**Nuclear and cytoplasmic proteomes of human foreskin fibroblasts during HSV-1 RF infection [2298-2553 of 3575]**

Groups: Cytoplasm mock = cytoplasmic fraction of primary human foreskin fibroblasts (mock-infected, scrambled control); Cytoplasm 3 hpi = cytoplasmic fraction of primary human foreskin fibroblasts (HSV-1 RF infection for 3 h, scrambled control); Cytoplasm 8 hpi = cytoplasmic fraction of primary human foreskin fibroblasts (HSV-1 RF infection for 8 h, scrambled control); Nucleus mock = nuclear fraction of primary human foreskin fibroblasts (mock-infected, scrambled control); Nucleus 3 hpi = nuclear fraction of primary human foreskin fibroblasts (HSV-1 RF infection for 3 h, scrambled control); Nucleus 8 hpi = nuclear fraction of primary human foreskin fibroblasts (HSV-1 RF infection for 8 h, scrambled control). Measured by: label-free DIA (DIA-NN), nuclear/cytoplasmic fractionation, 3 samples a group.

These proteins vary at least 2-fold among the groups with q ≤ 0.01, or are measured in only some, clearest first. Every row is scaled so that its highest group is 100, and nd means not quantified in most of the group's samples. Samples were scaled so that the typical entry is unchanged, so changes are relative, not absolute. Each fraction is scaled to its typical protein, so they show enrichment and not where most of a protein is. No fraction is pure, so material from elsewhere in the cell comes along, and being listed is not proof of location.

gene,Cytoplasm mock,Cytoplasm 3 hpi,Cytoplasm 8 hpi,Nucleus mock,Nucleus 3 hpi,Nucleus 8 hpi
SLF2,nd,18,25,100,89,92
LMOD1,91,96,100,40,34,nd
SUCLA2,100,91,95,23,nd,nd
RMND1,35,36,29,65,74,100
NDRG3,28,29,26,nd,nd,100
BANF1,18,26,18,94,41,100
LPGAT1,100,80,99,25,nd,nd
PHB2,49,44,54,90,100,99
ATXN10,100,99,79,31,18,nd
FADS1,100,86,79,42,nd,34
CLPX,100,92,93,11,39,40
SEC61B,100,89,92,47,38,53
DDX49,16,16,14,85,100,65
SYNPO2,34,41,38,96,95,100
PEX11B,89,83,100,24,28,nd
UBL4A,92,100,95,30,nd,nd
RAB8A,100,75,96,25,23,38
ZNF574,nd,nd,19,100,80,66
SLC25A40,86,100,98,31,31,nd
MIA3,87,100,86,19,nd,18
CUSTOS,32,29,38,76,100,65
KHSRP,57,59,63,100,77,39
TSFM,77,100,74,18,nd,37
ATXN2L,89,100,89,45,34,59
PTPN1,96,99,100,44,34,37
LSM7,22,34,30,100,60,49
PDGFRB,100,86,72,58,47,43
CALD1,93,100,90,46,27,38
SLAIN2,79,100,96,32,21,34
RPS18,93,86,100,54,43,56
LAMTOR5,18,24,nd,97,61,100
TMOD1,34,25,33,100,61,67
APPL2,43,46,46,99,100,74
RACGAP1,29,37,38,98,100,90
MFN2,36,34,33,nd,nd,100
MAP2K3,100,99,94,nd,36,35
B4GALT7,35,40,36,100,82,93
VPS37A,100,80,83,15,nd,nd
NFAT5,31,34,40,100,82,61
VASN,100,58,36,30,nd,nd
GMFB,82,82,71,36,49,100
PRXL2C,100,76,83,23,nd,nd
DDX19A/DDX19B,96,100,92,30,31,51
PCOLCE,100,65,15,56,28,nd
MRPL50,94,84,100,20,nd,nd
WDR11,95,95,100,43,36,59
TMEM33,90,89,100,55,38,39
CTBP2,35,33,38,87,100,53
POGLUT3,96,99,100,29,nd,nd
DDAH1,96,91,100,31,39,50
FOXK2,14,24,16,28,100,nd
CD109,57,44,32,100,67,90
SLC35A1,25,31,26,82,100,nd
GBP1,20,20,20,63,nd,100
PDF,17,21,25,nd,nd,100
MKRN2,38,40,37,44,100,93
USP9X,100,88,94,28,25,32
SETX,19,nd,nd,100,nd,nd
CBX3,28,34,29,100,68,84
GPSM1,81,81,80,40,64,100
CREB1,77,100,100,28,18,95
CYFIP1,93,94,100,51,47,47
STRN3,94,94,100,28,nd,42
PHLDB1,86,100,84,29,40,23
IDH3B,100,88,88,23,nd,31
GPD2,96,100,97,41,34,47
PHB1,47,50,51,91,100,100
SIN3B,nd,nd,nd,97,100,37
DYNC1LI2,99,100,99,31,29,35
PPP1R9B,38,37,38,52,61,100
MDC1,28,29,31,50,100,43
FXR1,43,50,44,100,47,39
GTF2I,47,48,46,100,100,88
SMDT1,36,30,42,68,80,100
NCAPG,99,97,100,29,nd,nd
SLC38A2,49,49,38,100,98,71
FAM162A,100,84,85,36,26,34
RAB13,100,100,99,49,37,53
MOGS,76,75,79,43,43,100
MRPL12,66,100,91,34,nd,19
GM2A,94,100,92,28,nd,nd
RTCB,100,96,94,39,39,51
XPO7,96,97,100,37,nd,nd
UBP1,40,43,41,38,34,100
CSNK1D,29,36,33,100,91,48
ACSL1,100,97,96,nd,29,nd
AKAP8L,25,28,nd,100,69,61
DR1,100,99,97,67,58,29
P3H1,97,93,100,44,39,39
SYPL1,93,83,100,40,32,37
ZNF791,nd,nd,nd,80,100,9
SMG9,96,97,100,21,nd,26
SNRPC,23,28,24,100,63,53
DYNLL1,31,35,31,100,96,61
RPP14,18,nd,20,88,100,59
PSMB7,43,48,45,100,98,51
C1GALT1C1,27,nd,nd,92,89,100
GZF1,nd,nd,nd,88,100,22
SPECC1L,40,43,42,100,90,67
AHNAK2,78,100,76,34,36,32
LARP4B,100,100,93,12,nd,nd
DHX35,15,nd,nd,59,100,66
TRMT112,98,100,99,65,69,31
ZMPSTE24,91,99,100,56,38,53
BCKDK,21,24,23,82,86,100
PSMA3,56,57,63,97,100,45
WRAP73,nd,26,16,nd,100,nd
MEAF6,27,nd,nd,95,100,65
SMARCD3,nd,nd,nd,85,100,35
EIF3M,99,100,100,63,42,77
C9orf78,21,21,nd,79,100,nd
NEMF,95,96,100,nd,nd,38
BAD,86,100,99,34,nd,nd
LYAR,36,43,36,39,43,100
CDK5,100,92,92,31,nd,nd
CSNK1E,48,42,35,93,100,89
ACP2,100,93,99,39,29,39
TOMM7,28,33,26,54,88,100
CHPF,34,36,nd,100,73,90
QDPR,30,32,30,nd,100,nd
TMEM97,83,89,100,20,nd,nd
MRPL13,91,92,100,32,nd,31
ORC5,nd,21,41,100,99,82
TRIP12,100,93,75,81,76,28
EGR1,30,52,36,16,61,100
EGR2,nd,nd,nd,nd,23,100
MPDZ,41,30,37,100,79,78
RAB9A,84,100,85,36,26,37
NLRX1,29,26,28,67,83,100
SSH1,49,31,42,80,97,100
NOA1,68,100,65,23,28,45
ATXN1,30,21,29,100,81,22
GOLT1B,94,88,100,43,38,37
TERF2,nd,30,34,86,100,76
CENATAC,nd,nd,10,92,100,nd
DCAF1,33,30,38,100,60,nd
EHD2,97,92,92,39,52,100
TUBGCP3,84,89,100,54,28,28
SLC25A24,96,90,100,50,38,55
PSMA7,59,62,70,93,100,46
TBCK,100,95,75,27,25,33
STBD1,82,84,100,36,nd,42
ARID2,nd,nd,nd,90,100,45
MMP14,100,79,69,97,58,44
MLPH,50,50,35,100,92,86
HSPA8,47,44,47,60,71,100
NADSYN1,24,24,21,100,81,24
ATF7IP,nd,nd,13,88,100,58
NIPSNAP1,100,76,88,28,nd,nd
U2AF1,39,40,54,100,90,66
PEX5,96,100,99,43,nd,39
SPAG9,91,100,94,30,49,34
OSBPL3,52,52,47,86,77,100
AGK,41,44,41,71,70,100
EIF3K,100,94,93,64,35,82
SCPEP1,100,98,91,26,nd,nd
POLE,16,nd,100,38,25,46
GNB1L,96,100,99,nd,32,nd
ASPH,94,91,93,53,44,100
SLC25A3,100,91,93,39,40,45
ABI1,99,100,95,50,50,42
RAB5B,100,93,99,34,28,27
DOCK6/DOCK7,40,47,44,87,94,100
PUM2,35,29,25,69,64,100
HOOK3,94,100,98,43,36,48
CHRAC1,42,50,50,94,100,98
PYCR1,100,100,92,60,29,59
TAF7,19,nd,nd,100,79,92
DOCK1,97,97,100,39,nd,nd
ERI3,88,77,100,36,43,42
PSMA6,57,62,70,100,91,44
RBM3,100,72,95,41,40,47
IST1,89,91,82,40,39,100
DYM,100,74,87,25,nd,nd
NDUFAF2,97,100,94,37,nd,70
RPS12,99,98,100,68,36,57
KIN,34,39,nd,100,87,nd
CELF2,20,46,24,74,100,54
IGF2R,46,47,48,100,71,51
FBN2,86,67,41,100,26,nd
LRP10,100,73,24,87,42,31
GPATCH8,nd,nd,nd,100,82,24
THBS2,100,20,nd,47,nd,nd
FAS,90,100,91,36,26,37
PPP1R8,26,33,28,100,70,32
EIF3CL/EIF3C,97,96,100,59,43,81
PRMT1,52,52,67,100,84,35
SPTLC1,96,95,100,31,nd,nd
MFSD5,42,30,34,100,94,88
EIF3A,100,79,90,66,35,80
CDC42EP1,100,92,71,78,68,37
COL5A2,63,38,14,100,39,61
STXBP3,100,98,100,51,41,64
ASNSD1,24,26,27,nd,nd,100
DSTN,100,91,93,39,52,73
WDR59,39,39,27,78,57,100
C8orf33,100,73,95,41,nd,24
MARCHF5,100,73,88,37,31,nd
EXT2,49,41,nd,98,86,100
CSNK2A1,51,46,57,85,100,68
CYLD,35,32,36,100,nd,nd
DNAJC13,44,44,44,78,71,100
EIF3H,86,100,83,61,31,81
OPA3,26,30,29,100,65,nd
PSMA4,53,44,54,96,100,42
CDK13,29,35,36,nd,100,nd
ABHD12,90,94,100,35,32,49
WASH6P,89,100,87,17,nd,28
EXD2,17,40,nd,87,89,100
SLC7A5,100,98,99,44,50,75
CBX1,34,41,31,87,89,100
VPS18,97,94,100,47,45,47
BCAM,24,42,nd,93,98,100
POP5,nd,nd,20,70,100,36
RDX,42,46,42,97,84,100
MORF4L1,51,40,31,94,100,64
CHMP2A,82,92,79,49,38,100
PLAA,100,97,99,10,nd,41
YIPF4,86,100,75,26,nd,nd
INTS6L/INTS6,nd,nd,nd,91,100,24
ZFPL1,52,37,38,100,91,84
CMTM6,42,22,31,98,100,87
MAP7,40,41,nd,71,84,100
RMND5A,nd,nd,28,100,85,nd
MRPS30,31,34,34,nd,44,100
MAP7D3,26,41,28,100,70,87
CRBN,100,93,100,32,nd,nd
RPS2,100,59,77,35,29,58
ITGA4,100,97,47,16,nd,nd
RHOC/RHOA,97,100,60,48,34,44
PDP1,100,93,88,37,nd,nd
SLC35F6,47,48,59,98,100,98
MXRA8,42,42,27,100,60,79
EPN1,30,41,33,59,43,100
VCP,99,100,98,58,48,55
INTS5,nd,nd,nd,88,100,39
HERC3,28,24,nd,100,82,64
USF2,nd,nd,nd,31,33,100
LIMS1,93,86,100,29,22,38
AGPS,88,91,100,18,nd,nd
HACD3,50,56,56,96,97,100
POLR3A,26,38,27,83,100,75
TTC4,21,19,24,32,37,100
STK11IP,88,79,100,30,nd,nd
HMGN2,23,nd,15,62,39,100
FMN2,94,82,100,46,34,63
TMEM63A,42,30,29,66,81,100
RALA/RALB,45,50,45,91,100,93
PSMA2,56,48,62,96,100,41
PPIL4,95,85,100,83,76,40
TMEM135,35,24,26,39,54,100
TES,95,100,95,43,33,45
UST,32,38,32,99,100,86
VAMP5,25,29,23,100,85,83
MRPL34,69,100,83,18,nd,nd
ZC3HAV1,87,79,100,47,47,70